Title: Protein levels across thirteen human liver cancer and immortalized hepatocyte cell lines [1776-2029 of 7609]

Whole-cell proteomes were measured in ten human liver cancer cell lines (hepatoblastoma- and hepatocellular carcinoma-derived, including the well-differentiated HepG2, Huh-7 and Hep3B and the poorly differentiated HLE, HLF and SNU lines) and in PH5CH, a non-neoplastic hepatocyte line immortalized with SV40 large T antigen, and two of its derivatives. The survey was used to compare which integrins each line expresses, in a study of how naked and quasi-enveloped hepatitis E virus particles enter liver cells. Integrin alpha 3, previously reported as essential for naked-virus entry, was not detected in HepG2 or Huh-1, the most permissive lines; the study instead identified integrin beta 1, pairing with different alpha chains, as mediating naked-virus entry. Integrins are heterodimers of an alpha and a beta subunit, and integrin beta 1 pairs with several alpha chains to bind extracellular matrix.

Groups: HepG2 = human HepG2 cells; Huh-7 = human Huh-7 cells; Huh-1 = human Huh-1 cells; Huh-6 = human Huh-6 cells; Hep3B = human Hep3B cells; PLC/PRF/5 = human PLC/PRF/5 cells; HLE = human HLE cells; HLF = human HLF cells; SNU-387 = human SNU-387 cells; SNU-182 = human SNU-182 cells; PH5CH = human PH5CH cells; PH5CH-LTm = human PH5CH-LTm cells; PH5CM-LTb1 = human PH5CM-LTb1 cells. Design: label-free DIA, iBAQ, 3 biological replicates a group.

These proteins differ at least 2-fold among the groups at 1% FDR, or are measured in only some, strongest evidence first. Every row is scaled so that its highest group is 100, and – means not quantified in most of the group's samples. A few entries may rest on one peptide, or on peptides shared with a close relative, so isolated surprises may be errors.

Gene	Protein id	Name	HepG2	Huh-7	Huh-1	Huh-6	Hep3B	PLC/PRF/5	HLE	HLF	SNU-387	SNU-182	PH5CH	PH5CH-LTm	PH5CM-LTb1
COA1	Q9GZY4	Cytochrome c oxidase assembly factor 1 homolog	56	5	65	42	40	100	21	21	28	53	25	6	10
RAB18	Q9NP72	Ras-related protein Rab-18	32	42	51	48	20	77	57	60	100	36	38	31	36
MACROD1	Q9BQ69	ADP-ribose glycohydrolase MACROD1	100	10	46	34	38	29	13	19	65	22	40	40	28
COLGALT2	Q8IYK4	Procollagen galactosyltransferase 2	100	4	3	43	24	7	11	4	6	38	6	6	9
CHD3	Q12873	Chromodomain-helicase-DNA-binding protein 3	5	40	22	36	38	5	53	63	36	70	100	97	84
CYBRD1	Q53TN4	Plasma membrane ascorbate-dependent reductase CYBRD1	–	–	–	–	–	7	12	9	100	15	11	17	22
AKAP9	Q99996	A-kinase anchor protein 9	48	62	40	45	49	52	24	36	67	100	21	16	10
ALDH18A1	P54886	Delta-1-pyrroline-5-carboxylate synthase	100	76	43	52	46	53	26	23	69	74	34	34	35
TRIM24	O15164	Transcription intermediary factor 1-alpha	100	94	82	63	73	32	15	16	20	31	47	44	42
CSDC2	Q9Y534	Cold shock domain-containing protein C2	–	–	–	1	–	–	31	19	–	100	–	–	–
IDH3G	P51553	Isocitrate dehydrogenase [NAD] subunit gamma, mitochondrial	41	46	99	41	19	100	24	27	79	71	25	31	32
SYNE1	Q8NF91	Nesprin-1	11	14	23	30	6	28	36	100	1	23	19	7	10
NCAPH2	Q6IBW4	Condensin-2 complex subunit H2	23	55	76	100	57	45	82	88	59	6	83	82	71
ADGRL2	O95490	Adhesion G protein-coupled receptor L2	5	45	34	–	23	64	39	100	2	40	1	–	–
HEXB	P07686	Beta-hexosaminidase subunit beta	41	29	19	34	21	100	36	35	56	42	25	36	37
ETFDH	Q16134	Electron transfer flavoprotein-ubiquinone oxidoreductase, mitochondrial	32	40	63	9	57	100	63	65	32	10	61	46	46
PLEKHA7	Q6IQ23	Pleckstrin homology domain-containing family A member 7	76	4	53	35	100	16	3	3	2	<1	15	–	7
SH3GLB1	Q9Y371	Endophilin-B1	26	17	20	30	21	30	33	32	100	36	17	21	17
SCPEP1	Q9HB40	Retinoid-inducible serine carboxypeptidase	41	25	35	11	9	100	19	28	63	39	36	39	35
DPM3	Q9P2X0	Dolichol-phosphate mannosyltransferase subunit 3	39	44	68	50	46	100	31	30	65	11	29	32	30
IVD	P26440	Isovaleryl-CoA dehydrogenase, mitochondrial	100	16	85	34	41	62	29	33	67	45	45	43	41
FHL3	Q13643	Four and a half LIM domains protein 3	31	32	15	69	82	11	18	30	92	100	58	73	66
WDR12	Q9GZL7	Ribosome biogenesis protein WDR12	100	49	52	60	41	65	65	65	20	40	29	31	38
PDLIM2	Q96JY6	PDZ and LIM domain protein 2	48	29	7	38	25	14	63	41	91	51	93	79	100
PROX1	Q92786	Prospero homeobox protein 1	55	87	10	16	100	13	–	–	–	–	–	–	–
STX10	O60499	Syntaxin-10	27	47	19	6	31	11	48	27	100	31	47	56	62
FBH1	Q8NFZ0	F-box DNA helicase 1	56	15	20	43	7	<1	63	58	67	–	100	84	68
NAV2	Q8IVL1	Neuron navigator 2	39	26	5	100	27	–	5	5	–	11	14	3	5
STRN	O43815	Striatin	49	28	53	60	22	97	89	90	89	100	62	58	63
UQCRC2	P22695	Cytochrome b-c1 complex subunit 2, mitochondrial	100	38	78	43	20	27	52	42	34	57	46	41	40
CEP170	Q5SW79	Centrosomal protein of 170 kDa	16	38	23	18	83	21	49	69	73	90	100	79	72
NAGK	Q9UJ70	N-acetyl-D-glucosamine kinase	24	69	31	42	35	62	86	84	100	63	41	39	29
NUDT19	A8MXV4	Acyl-coenzyme A diphosphatase NUDT19	41	12	83	33	12	100	11	32	43	67	22	6	10
SYNE3	Q6ZMZ3	Nesprin-3	41	22	2	22	15	–	–	–	100	3	5	3	4
SARS2	Q9NP81	Serine--tRNA ligase, mitochondrial	65	72	70	43	100	57	38	54	17	48	24	20	18
ARHGAP26	Q9UNA1	Rho GTPase-activating protein 26	27	–	8	34	1	9	100	99	50	–	10	–	–
DONSON	Q9NYP3	Protein downstream neighbor of Son	38	31	34	54	68	85	51	86	12	6	100	45	76
IGFBP1	P08833	Insulin-like growth factor-binding protein 1	6	–	–	–	–	100	–	–	–	–	–	4	–
RAB12	Q6IQ22	Ras-related protein Rab-12	16	12	25	13	14	22	25	36	55	100	31	37	46
YJU2	Q9BW85	Splicing factor YJU2	39	66	63	35	100	39	32	31	18	11	31	29	33
DENND4A	Q7Z401	C-myc promoter-binding protein	34	100	14	9	70	41	10	6	9	10	5	5	4
MAGED4	Q96JG8	Melanoma-associated antigen D4	62	–	3	54	11	12	–	–	6	100	11	13	15
FIGNL1	Q6PIW4	Fidgetin-like protein 1	12	52	57	63	53	40	48	55	41	21	84	80	100
ASAP1	Q9ULH1	Arf-GAP with SH3 domain, ANK repeat and PH domain-containing protein 1	30	38	36	39	39	15	37	34	71	89	83	100	81
RHOC	P08134	Rho-related GTP-binding protein RhoC	15	15	33	25	9	21	55	46	100	46	53	44	29
RPS6KA1	Q15418	Ribosomal protein S6 kinase alpha-1	60	28	37	100	20	55	22	25	5	32	40	9	13
BLVRA	P53004	Biliverdin reductase A	44	14	28	25	32	100	29	42	58	29	27	24	23
CTTN	Q14247	Src substrate cortactin	17	19	21	26	52	16	24	20	100	21	27	30	33
LTBP1	Q14766	Latent-transforming growth factor beta-binding protein 1	–	–	–	20	<1	5	–	–	100	80	–	–	–
IDH2	P48735	Isocitrate dehydrogenase [NADP], mitochondrial	87	97	58	55	99	100	14	27	19	27	29	19	16
FOCAD	Q5VW36	Focadhesin	100	49	10	42	53	41	38	41	68	95	39	40	49
CHFR	Q96EP1	E3 ubiquitin-protein ligase CHFR	36	71	4	70	100	26	63	68	43	46	63	22	24
NUMBL	Q9Y6R0	Numb-like protein	10	9	17	8	7	14	33	20	38	100	44	48	33
ZMYM2	Q9UBW7	Zinc finger MYM-type protein 2	57	100	42	63	90	28	23	23	14	74	100	82	82
TIMM17B	O60830	Mitochondrial import inner membrane translocase subunit Tim17-B	79	71	66	56	43	100	69	67	14	67	32	19	18
PDZRN3	Q9UPQ7	E3 ubiquitin-protein ligase PDZRN3	–	–	–	100	<1	–	–	–	–	32	–	–	–
ANKRD30B	Q9BXX2	Ankyrin repeat domain-containing protein 30B	37	60	58	77	58	37	–	4	–	100	19	–	–
ABHD15	Q6UXT9	Protein ABHD15	72	5	100	10	66	77	–	–	17	–	–	–	8
DDX21	Q9NR30	Nucleolar RNA helicase 2	62	57	100	95	39	57	93	86	23	33	92	95	100
NFYB	P25208	Nuclear transcription factor Y subunit beta	28	18	28	23	31	3	71	46	67	26	49	80	100
CAST	P20810	Calpastatin	11	13	21	44	48	24	46	34	100	24	36	25	34
TGFBR2	P37173	TGF-beta receptor type-2	44	100	39	28	65	49	30	34	16	25	27	23	22
RIDA	P52758	2-iminobutanoate/2-iminopropanoate deaminase	17	56	100	17	30	19	19	12	10	23	25	71	64
OCLN	Q16625	Occludin	35	39	43	63	71	29	100	85	–	7	23	14	34
ATP11A	P98196	Phospholipid-transporting ATPase IH	82	50	27	100	100	85	18	5	81	76	19	–	–
CCNB1	P14635	G2/mitotic-specific cyclin-B1	14	41	24	70	41	20	70	46	28	22	59	100	99
RDH10	Q8IZV5	Retinol dehydrogenase 10	25	35	37	14	54	100	13	6	15	38	9	3	9
VCL	P18206	Vinculin	15	37	18	45	15	41	58	100	71	41	37	36	31
TOE1	Q96GM8	Target of EGR1 protein 1	21	18	28	100	20	9	18	33	13	15	27	47	41
PNKP	Q96T60	Bifunctional polynucleotide phosphatase/kinase	37	56	42	27	100	63	54	61	49	26	21	16	13
RAB23	Q9ULC3	Ras-related protein Rab-23	21	27	17	25	14	26	32	32	100	30	32	38	45
LSM11	P83369	U7 snRNA-associated Sm-like protein LSm11	17	–	40	55	27	46	22	11	5	93	44	73	100
GJA1	P17302	Gap junction alpha-1 protein	–	100	–	20	13	15	42	42	3	24	52	31	36
PKLR	P30613	Pyruvate kinase PKLR	19	33	47	20	23	60	29	27	100	23	35	55	51
ETNPPL	Q8TBG4	Ethanolamine-phosphate phospho-lyase	27	100	30	34	32	11	19	18	82	27	64	45	63
CHM	P24386	Rab proteins geranylgeranyltransferase component A 1	34	7	65	44	75	52	100	89	79	61	90	50	62
GPCPD1	Q9NPB8	Glycerophosphocholine phosphodiesterase GPCPD1	46	100	6	58	27	6	65	61	24	16	15	7	–
TRIP13	Q15645	Pachytene checkpoint protein 2 homolog	14	21	41	48	27	31	50	75	52	100	61	67	62
BCL7C	Q8WUZ0	B-cell CLL/lymphoma 7 protein family member C	93	64	39	52	30	10	39	51	79	100	54	60	48
MPI	P34949	Mannose-6-phosphate isomerase	69	34	100	54	40	72	41	44	37	31	24	12	4
GPX4	P36969	Phospholipid hydroperoxide glutathione peroxidase GPX4	33	39	26	22	73	42	22	13	100	71	22	18	16
PREB	Q9HCU5	Guanine nucleotide-exchange factor SEC12	89	43	57	56	28	100	47	46	32	63	21	23	22
GNAQ	P50148	Guanine nucleotide-binding protein G(q) subunit alpha	23	24	21	35	29	17	28	25	100	33	25	29	32
HAGH	Q16775	Hydroxyacylglutathione hydrolase, mitochondrial	84	38	29	18	32	47	28	29	67	100	31	34	41
UBE2T	Q9NPD8	Ubiquitin-conjugating enzyme E2 T	16	59	30	33	43	46	73	84	28	33	95	90	100
IRGQ	Q8WZA9	Immunity-related GTPase family Q protein	19	100	34	24	63	37	20	21	42	56	37	33	27
LIG1	P18858	DNA ligase 1	35	61	83	58	61	22	66	65	39	26	100	88	66
FAM171A1	Q5VUB5	Protein FAM171A1	59	13	–	12	13	–	–	–	100	28	30	10	4
GPRIN3	Q6ZVF9	G protein-regulated inducer of neurite outgrowth 3	7	9	6	10	8	100	6	5	25	7	10	11	16
NUCB2	P80303	Nucleobindin-2	32	26	7	19	15	28	39	29	100	21	26	29	25
WRN	Q14191	Bifunctional 3'-5' exonuclease/ATP-dependent helicase WRN	37	87	5	9	68	79	18	13	16	7	28	46	100
POLA2	Q14181	DNA polymerase alpha subunit B	18	30	37	54	35	39	100	79	26	38	85	65	66
NAGLU	P54802	Alpha-N-acetylglucosaminidase	88	52	15	67	82	100	12	32	27	34	18	12	6
PLP1	P60201	Myelin proteolipid protein	–	–	–	100	–	–	<1	–	–	–	3	–	–
TXNIP	Q9H3M7	Thioredoxin-interacting protein	39	2	4	–	9	6	2	2	100	39	3	–	–
AMOTL2	Q9Y2J4	Angiomotin-like protein 2	20	30	10	25	26	5	46	28	41	31	63	95	100
RHOG	P84095	Rho-related GTP-binding protein RhoG	31	18	52	47	72	42	61	73	100	30	60	86	78
MOSPD1	Q9UJG1	Motile sperm domain-containing protein 1	1	14	19	100	5	17	10	–	59	–	10	12	29
CCNDBP1	O95273	Cyclin-D1-binding protein 1	18	35	100	23	46	60	20	15	42	14	22	20	19
PPP2R1B	P30154	Serine/threonine-protein phosphatase 2A 65 kDa regulatory subunit A beta isoform	29	49	21	33	32	100	35	35	13	23	31	36	34
TUT7	Q5VYS8	Terminal uridylyltransferase 7	41	30	72	6	77	41	27	23	100	49	42	47	46
STEAP3	Q658P3	Metalloreductase STEAP3	39	10	12	26	15	7	24	34	100	21	26	25	25
WFS1	O76024	Wolframin	49	100	18	25	25	51	35	33	17	36	38	35	23
HACD2	Q6Y1H2	Very-long-chain (3R)-3-hydroxyacyl-CoA dehydratase 2	69	96	54	24	100	62	21	24	66	14	46	68	92
CEMIP2	Q9UHN6	Cell surface hyaluronidase CEMIP2	41	100	35	71	90	63	12	22	27	55	19	16	17
APOO	Q9BUR5	MICOS complex subunit MIC26	31	39	20	32	23	100	46	52	60	90	35	40	36
ABHD4	Q8TB40	(Lyso)-N-acylphosphatidylethanolamine lipase	55	42	100	90	3	32	21	33	–	56	5	11	–
PTCD3	Q96EY7	Small ribosomal subunit protein mS39	100	44	69	68	24	68	41	41	44	64	52	59	66
SLC30A9	Q6PML9	Proton-coupled zinc antiporter SLC30A9, mitochondrial	51	19	17	12	100	29	53	64	41	38	51	48	38
NR2C2	P49116	Nuclear receptor subfamily 2 group C member 2	28	17	18	17	28	10	27	28	100	40	56	72	65
CNNM2	Q9H8M5	Metal transporter CNNM2	78	32	34	38	15	100	29	23	3	19	22	21	17
MCRIP1	C9JLW8	Mapk-regulated corepressor-interacting protein 1	100	50	45	31	49	80	70	91	32	56	57	22	4
RAD54B	Q9Y620	DNA repair and recombination protein RAD54B	8	15	51	60	16	20	32	14	12	30	60	100	78
ATF7IP	Q6VMQ6	Activating transcription factor 7-interacting protein 1	10	57	40	61	54	34	91	100	40	29	55	85	84
SLC25A29	Q8N8R3	Mitochondrial basic amino acids transporter	10	–	–	22	16	29	5	–	–	17	42	92	100
HDDC2	Q7Z4H3	5'-deoxynucleotidase HDDC2	55	30	46	55	68	100	97	81	89	68	28	29	17
NT5C2	P49902	Cytosolic purine 5'-nucleotidase	33	44	39	33	38	100	20	21	22	31	43	34	47
TSFM	P43897	Elongation factor Ts, mitochondrial	79	41	100	59	54	79	42	41	19	35	43	38	49
PRMT5	O14744	Protein arginine N-methyltransferase 5	100	63	87	42	50	27	98	96	39	50	42	56	67
SRI	P30626	Sorcin	–	23	16	5	24	19	<1	10	100	30	27	34	19
GSE1	Q14687	Genetic suppressor element 1	63	100	56	64	65	25	14	7	22	23	22	10	26
USE1	Q9NZ43	Vesicle transport protein USE1	33	69	58	17	30	29	26	30	100	53	39	41	36
SYTL2	Q9HCH5	Synaptotagmin-like protein 2	–	–	5	100	–	–	–	2	–	18	–	–	–
TAB3	Q8N5C8	TGF-beta-activated kinase 1 and MAP3K7-binding protein 3	24	100	21	12	28	27	16	11	24	92	10	7	12
DMAC2L	Q99766	ATP synthase subunit s, mitochondrial	100	8	78	22	34	19	17	15	40	60	17	7	7
PEPD	P12955	Xaa-Pro dipeptidase	59	66	100	42	81	81	45	43	35	40	23	40	30
RIOX2	Q8IUF8	Ribosomal oxygenase 2	66	100	95	76	32	43	47	49	30	38	18	26	21
CRLF3	Q8IUI8	Cytokine receptor-like factor 3	17	55	64	42	27	58	100	91	35	18	45	40	45
DPH5	Q9H2P9	Diphthine methyl ester synthase	47	32	57	68	24	59	97	100	34	45	28	17	20
PCLAF	Q15004	PCNA-associated factor	42	27	65	100	55	43	50	62	9	9	84	30	22
EPB41	P11171	Protein 4.1	90	53	100	80	47	43	14	21	47	27	17	12	13
SPC25	Q9HBM1	Kinetochore protein Spc25	14	52	44	31	54	39	68	82	96	63	85	100	93
ZNF330	Q9Y3S2	Zinc finger protein 330	31	16	32	23	26	25	100	82	4	14	56	45	43
KLF13	Q9Y2Y9	Krueppel-like factor 13	20	20	100	7	62	87	16	–	94	39	10	–	–
FPGT	O14772	Fucose-1-phosphate guanylyltransferase	9	4	47	21	3	100	50	63	87	18	4	–	–
GNPNAT1	Q96EK6	Glucosamine 6-phosphate N-acetyltransferase	44	27	100	18	20	73	20	19	16	18	22	16	22
FAM177A1	Q8N128	Protein FAM177A1	23	30	21	19	21	12	48	44	100	62	37	43	45
EIF2AK2	P19525	Interferon-induced, double-stranded RNA-activated protein kinase	54	28	67	81	19	77	59	69	56	100	66	59	68
SLC9A6	Q92581	Sodium/hydrogen exchanger 6	24	20	30	19	10	40	43	43	100	53	54	33	53
CENPI	Q92674	Centromere protein I	9	26	11	36	19	12	100	78	49	30	66	76	79
NCDN	Q9UBB6	Neurochondrin	17	21	36	32	36	20	100	85	26	41	49	60	54
IGFBP3	P17936	Insulin-like growth factor-binding protein 3	1	3	16	–	19	28	74	100	27	57	16	5	3
PDHA1	P08559	Pyruvate dehydrogenase E1 component subunit alpha, somatic form, mitochondrial	68	61	51	58	27	66	34	33	28	100	28	25	28
LNX1	Q8TBB1	E3 ubiquitin-protein ligase LNX	–	2	–	57	100	–	–	–	–	–	–	–	–
COL5A1	P20908	Collagen alpha-1(V) chain	5	6	4	5	6	<1	2	3	27	100	4	3	<1
CA5A	P35218	Carbonic anhydrase 5A, mitochondrial	100	2	–	–	–	–	–	–	–	–	–	–	–
TXLNG	Q9NUQ3	Gamma-taxilin	31	40	27	31	19	69	37	34	17	100	33	53	58
SND1	Q7KZF4	Staphylococcal nuclease domain-containing protein 1	58	77	83	100	56	92	27	29	98	49	50	56	51
CBX5	P45973	Chromobox protein homolog 5	21	100	41	41	63	31	50	60	32	30	56	61	60
MIEN1	Q9BRT3	Migration and invasion enhancer 1	12	26	15	5	44	31	42	17	100	21	57	78	69
ANKRD13A	Q8IZ07	Ankyrin repeat domain-containing protein 13A	34	46	6	100	56	19	42	51	57	44	54	63	56
CDC123	O75794	Translation initiation factor eIF2 assembly protein	19	20	48	53	28	100	52	65	24	20	29	27	27
ELOVL7	A1L3X0	Very long chain fatty acid elongase 7	4	12	–	17	21	78	100	44	–	24	7	10	24
MCM4	P33991	DNA replication licensing factor MCM4	35	92	76	76	100	46	89	87	29	42	81	85	87
HEXA	P06865	Beta-hexosaminidase subunit alpha	69	34	30	77	41	100	15	18	63	44	24	24	20
GPHN	Q9NQX3	Gephyrin	100	41	38	43	49	74	61	70	–	–	28	57	55
FBXW11	Q9UKB1	F-box/WD repeat-containing protein 11	19	19	24	28	39	13	48	47	16	37	55	79	100
NADSYN1	Q6IA69	Glutamine-dependent NAD(+) synthetase	87	40	57	51	21	52	26	25	100	48	12	12	10
SERPINB8	P50452	Serpin B8	26	16	43	39	46	95	24	27	100	41	38	34	26
SLC25A20	O43772	Mitochondrial carnitine/acylcarnitine carrier protein	68	88	100	38	57	69	27	28	20	39	9	23	14
UACA	Q9BZF9	Uveal autoantigen with coiled-coil domains and ankyrin repeats	11	23	18	64	19	30	28	35	100	76	45	30	39
ARRB1	P49407	Beta-arrestin-1	44	62	33	100	24	79	14	6	15	29	33	44	40
PXMP2	Q9NR77	Peroxisomal membrane protein 2	92	51	62	84	69	56	30	91	58	100	68	7	6
NPEPL1	Q8NDH3	Probable aminopeptidase NPEPL1	–	16	42	–	16	–	3	–	59	100	23	16	16
ATXN10	Q9UBB4	Ataxin-10	54	51	20	77	100	34	59	59	31	42	83	93	72
RDX	P35241	Radixin	14	24	35	52	19	37	29	35	71	100	36	33	34
ZNF512B	Q96KM6	Zinc finger protein 512B	67	6	46	11	35	10	26	22	23	100	39	29	25
UXS1	Q8NBZ7	UDP-glucuronic acid decarboxylase 1	42	40	12	40	100	20	13	11	32	13	15	12	11
SEC24A	O95486	Protein transport protein Sec24A	64	100	77	46	46	61	32	31	85	52	27	35	34
NUBPL	Q8TB37	Iron-sulfur cluster transfer protein NUBPL	100	80	8	12	5	15	5	5	5	32	12	6	8
CLMP	Q9H6B4	CXADR-like membrane protein	–	–	–	12	–	–	–	–	100	3	2	5	–
PRAG1	Q86YV5	Inactive tyrosine-protein kinase PRAG1	63	31	24	90	85	12	35	7	100	97	55	32	7
VWA1	Q6PCB0	von Willebrand factor A domain-containing protein 1	90	20	30	100	–	81	–	–	–	33	3	–	–
LRG1	P02750	Leucine-rich alpha-2-glycoprotein	2	11	35	–	25	8	77	–	–	–	–	100	72
TOP2B	Q02880	DNA topoisomerase 2-beta	64	43	41	48	100	43	34	33	23	71	31	29	31
UQCC1	Q9NVA1	Ubiquinol-cytochrome c reductase complex assembly factor 1	100	32	94	11	9	67	25	60	26	45	30	28	32
ECHS1	P30084	Enoyl-CoA hydratase, mitochondrial	54	36	100	28	26	38	24	22	40	26	37	46	48
CDK2	P24941	Cyclin-dependent kinase 2	18	57	46	40	60	36	85	72	23	33	86	98	100
NCAPD2	Q15021	Condensin complex subunit 1	21	49	46	46	55	35	63	50	46	30	85	83	100
MCM5	P33992	DNA replication licensing factor MCM5	35	72	69	67	100	39	96	91	27	36	76	78	75
AP1S2	P56377	AP-1 complex subunit sigma-2	32	26	13	7	16	55	31	63	74	100	33	11	35
CUL7	Q14999	Cullin-7	100	24	11	22	50	29	48	76	59	33	27	19	12
SCD5	Q86SK9	Stearoyl-CoA desaturase 5	–	–	–	2	–	–	100	96	–	11	56	79	87
ADAM9	Q13443	Disintegrin and metalloproteinase domain-containing protein 9	31	89	37	15	61	57	84	87	64	15	88	100	82
OSBPL10	Q9BXB5	Oxysterol-binding protein-related protein 10	49	29	21	100	28	16	26	26	51	37	24	27	35
MEX3D	Q86XN8	RNA-binding protein MEX3D	21	67	37	17	100	8	21	14	35	32	57	35	31
MID1	O15344	E3 ubiquitin-protein ligase Midline-1	2	12	11	5	8	100	64	38	11	18	28	30	33
IFRD1	O00458	Interferon-related developmental regulator 1	43	34	84	73	100	24	15	10	27	6	67	43	45
PGLS	O95336	6-phosphogluconolactonase	35	34	21	38	55	53	35	31	100	60	57	75	69
GAGE13	Q4V321	G antigen 13	–	–	14	–	<1	1	100	25	–	–	–	–	–
FITM2	Q8N6M3	Acyl-coenzyme A diphosphatase FITM2	98	36	70	6	3	61	83	100	77	–	17	–	–
HUWE1	Q7Z6Z7	E3 ubiquitin-protein ligase HUWE1	26	33	27	28	19	41	34	32	100	10	28	35	41
TMUB2	Q71RG4	Transmembrane and ubiquitin-like domain-containing protein 2	14	37	27	19	23	71	67	76	100	6	79	61	58
TCEA3	O75764	Transcription elongation factor A protein 3	67	26	35	100	10	–	–	–	14	–	–	–	–
POLE3	Q9NRF9	DNA polymerase epsilon subunit 3	17	23	27	12	30	7	41	23	51	35	80	100	89
ACAA2	P42765	3-ketoacyl-CoA thiolase, mitochondrial	100	62	93	67	75	23	21	25	85	42	36	29	33
ERP44	Q9BS26	Endoplasmic reticulum resident protein 44	46	55	35	74	52	70	23	24	100	52	28	41	44
NUCB1	Q02818	Nucleobindin-1	51	24	9	37	36	9	58	31	100	69	46	40	28
CHRAC1	Q9NRG0	Chromatin accessibility complex protein 1	14	20	22	15	26	9	35	21	33	30	80	100	94
PDCD4	Q53EL6	Programmed cell death protein 4	69	19	94	13	100	27	20	24	34	39	30	58	78
NAGA	P17050	Alpha-N-acetylgalactosaminidase	91	48	20	100	16	91	40	42	91	31	32	30	27
SYNE2	Q8WXH0	Nesprin-2	34	46	13	17	38	24	100	69	72	10	69	30	33
SLC1A4	P43007	Neutral amino acid transporter A	94	57	23	21	39	18	18	44	100	10	9	9	15
SPTLC2	O15270	Serine palmitoyltransferase 2	39	8	13	51	14	39	91	100	28	78	72	56	77
SOAT1	P35610	Sterol O-acyltransferase 1	23	44	25	24	59	100	40	59	16	13	30	8	9
CORO2A	Q92828	Coronin-2A	81	81	14	100	31	17	4	4	42	36	25	15	6
CDKN1C	P49918	Cyclin-dependent kinase inhibitor 1C	<1	3	–	–	100	–	–	–	<1	–	–	–	–
PIP5K1C	O60331	Phosphatidylinositol 4-phosphate 5-kinase type-1 gamma	<1	2	4	1	8	1	–	3	20	100	–	1	2
SLC29A3	Q9BZD2	Equilibrative nucleoside transporter 3	23	72	100	9	29	33	–	–	–	–	–	–	–
GTPBP3	Q969Y2	5-taurinomethyluridine-[tRNA] synthase subunit GTPB3, mitochondrial	100	91	45	45	50	35	12	19	32	40	72	96	100
HP1BP3	Q5SSJ5	Heterochromatin protein 1-binding protein 3	36	50	18	23	38	39	46	46	100	39	35	46	52
YIF1A	O95070	Protein YIF1A	33	27	30	27	13	35	15	16	100	45	13	15	19
ABHD11	Q8NFV4	sn-1-specific diacylglycerol lipase ABHD11	48	14	83	100	41	42	28	27	66	36	31	16	12
SULT2A1	Q06520	Sulfotransferase 2A1	100	33	17	16	20	–	–	–	–	–	–	–	–
CRADD	P78560	Death domain-containing protein CRADD	29	27	100	93	27	27	21	28	27	11	15	5	5
SEC14L1	Q92503	SEC14-like protein 1	32	67	21	9	25	31	100	44	17	18	14	14	10
MTSS1	O43312	Protein MTSS 1	42	20	17	100	21	6	4	–	2	–	6	–	–
CD99	P14209	CD99 antigen	5	26	3	12	4	7	12	5	100	10	21	10	16
MMP1	P03956	Interstitial collagenase	–	–	–	<1	<1	–	100	47	–	–	–	–	–
MAT2B	Q9NZL9	Methionine adenosyltransferase 2 subunit beta	61	57	55	21	28	70	100	78	100	74	55	75	75
SDS	P20132	L-serine dehydratase/L-threonine deaminase	–	1	–	–	–	100	–	–	–	–	–	–	–
DTL	Q9NZJ0	Denticleless protein homolog	28	49	25	18	15	14	40	41	27	18	87	83	100
CCDC127	Q96BQ5	Coiled-coil domain-containing protein 127	48	4	20	19	39	40	32	31	66	100	35	40	56
MEIS1	O00470	Homeobox protein Meis1	9	30	36	–	100	3	29	37	–	58	9	13	9
WDR13	Q9H1Z4	WD repeat-containing protein 13	22	33	21	20	17	49	48	47	100	43	30	30	34
TFB1M	Q8WVM0	Dimethyladenosine transferase 1, mitochondrial	100	19	20	48	63	31	26	25	9	10	28	23	22
RREB1	Q92766	Ras-responsive element-binding protein 1	81	76	79	60	100	36	12	13	21	27	31	21	10
LAMP2	P13473	Lysosome-associated membrane glycoprotein 2	16	21	8	14	13	20	18	10	100	43	14	25	21
CBX2	Q14781	Chromobox protein homolog 2	16	46	49	32	100	14	32	40	4	39	16	9	7
LPIN2	Q92539	Phosphatidate phosphatase LPIN2	39	62	31	52	64	44	9	19	100	59	10	8	9
B4GALT4	O60513	Beta-1,4-galactosyltransferase 4	13	77	14	100	20	17	11	10	8	56	22	17	19
GLTPD2	A6NH11	Glycolipid transfer protein domain-containing protein 2	34	100	88	11	87	81	–	–	–	7	–	–	–
FKBP5	Q13451	Peptidyl-prolyl cis-trans isomerase FKBP5	100	29	50	19	53	80	43	50	27	40	45	48	45
KPNA2	P52292	Importin subunit alpha-1	20	60	29	51	68	39	92	64	26	24	70	96	100
HSPH1	Q92598	Heat shock protein 105 kDa	35	68	39	54	46	23	42	33	28	51	74	87	100
DBNL	Q9UJU6	Drebrin-like protein	20	31	29	42	81	39	51	61	100	33	52	55	37
JUND	P17535	Transcription factor JunD	48	57	25	46	26	12	41	55	95	46	100	83	78
RUFY2	Q8WXA3	RUN and FYVE domain-containing protein 2	28	25	49	51	15	38	100	84	92	79	89	55	63
TACC1	O75410	Transforming acidic coiled-coil-containing protein 1	21	100	18	50	49	46	56	51	55	27	67	67	64
DHODH	Q02127	Dihydroorotate dehydrogenase (quinone), mitochondrial	100	41	78	45	44	63	44	54	17	20	59	72	85
CISD1	Q9NZ45	CDGSH iron-sulfur domain-containing protein 1	100	65	61	73	8	82	62	32	64	34	40	21	17
TSPAN13	O95857	Tetraspanin-13	–	21	59	100	63	84	–	–	–	72	2	–	–
EPM2AIP1	Q7L775	EPM2A-interacting protein 1	68	14	54	23	42	30	92	74	18	100	31	16	16
ZNF362	Q5T0B9	Zinc finger protein 362	34	22	10	14	18	11	11	10	14	100	18	13	12
PNPT1	Q8TCS8	Polyribonucleotide nucleotidyltransferase 1, mitochondrial	70	24	66	100	40	72	44	42	29	91	38	48	51
CALB1	P05937	Calbindin	–	–	–	–	–	4	–	–	17	100	–	–	–
FEN1	P39748	Flap endonuclease 1	41	86	47	41	78	51	55	46	26	79	80	96	100
PLIN4	Q96Q06	Perilipin-4	6	–	–	16	100	<1	–	–	<1	–	–	–	–
HSPA13	P48723	Heat shock 70 kDa protein 13	53	46	14	27	47	100	82	60	30	57	57	62	67
CDK4	P11802	Cyclin-dependent kinase 4	24	22	37	26	100	25	31	31	18	49	75	47	38
ACOT13	Q9NPJ3	Acyl-coenzyme A thioesterase 13	40	31	52	38	85	100	32	34	16	48	28	34	35
ITPRIP	Q8IWB1	Inositol 1,4,5-trisphosphate receptor-interacting protein	14	14	–	6	5	–	100	66	49	51	45	35	9
FAM118B	Q9BPY3	Protein FAM118B	66	57	45	97	44	91	100	99	7	70	29	19	45
C15orf40	Q8WUR7	UPF0235 protein C15orf40	14	37	100	18	66	43	40	39	12	10	39	23	16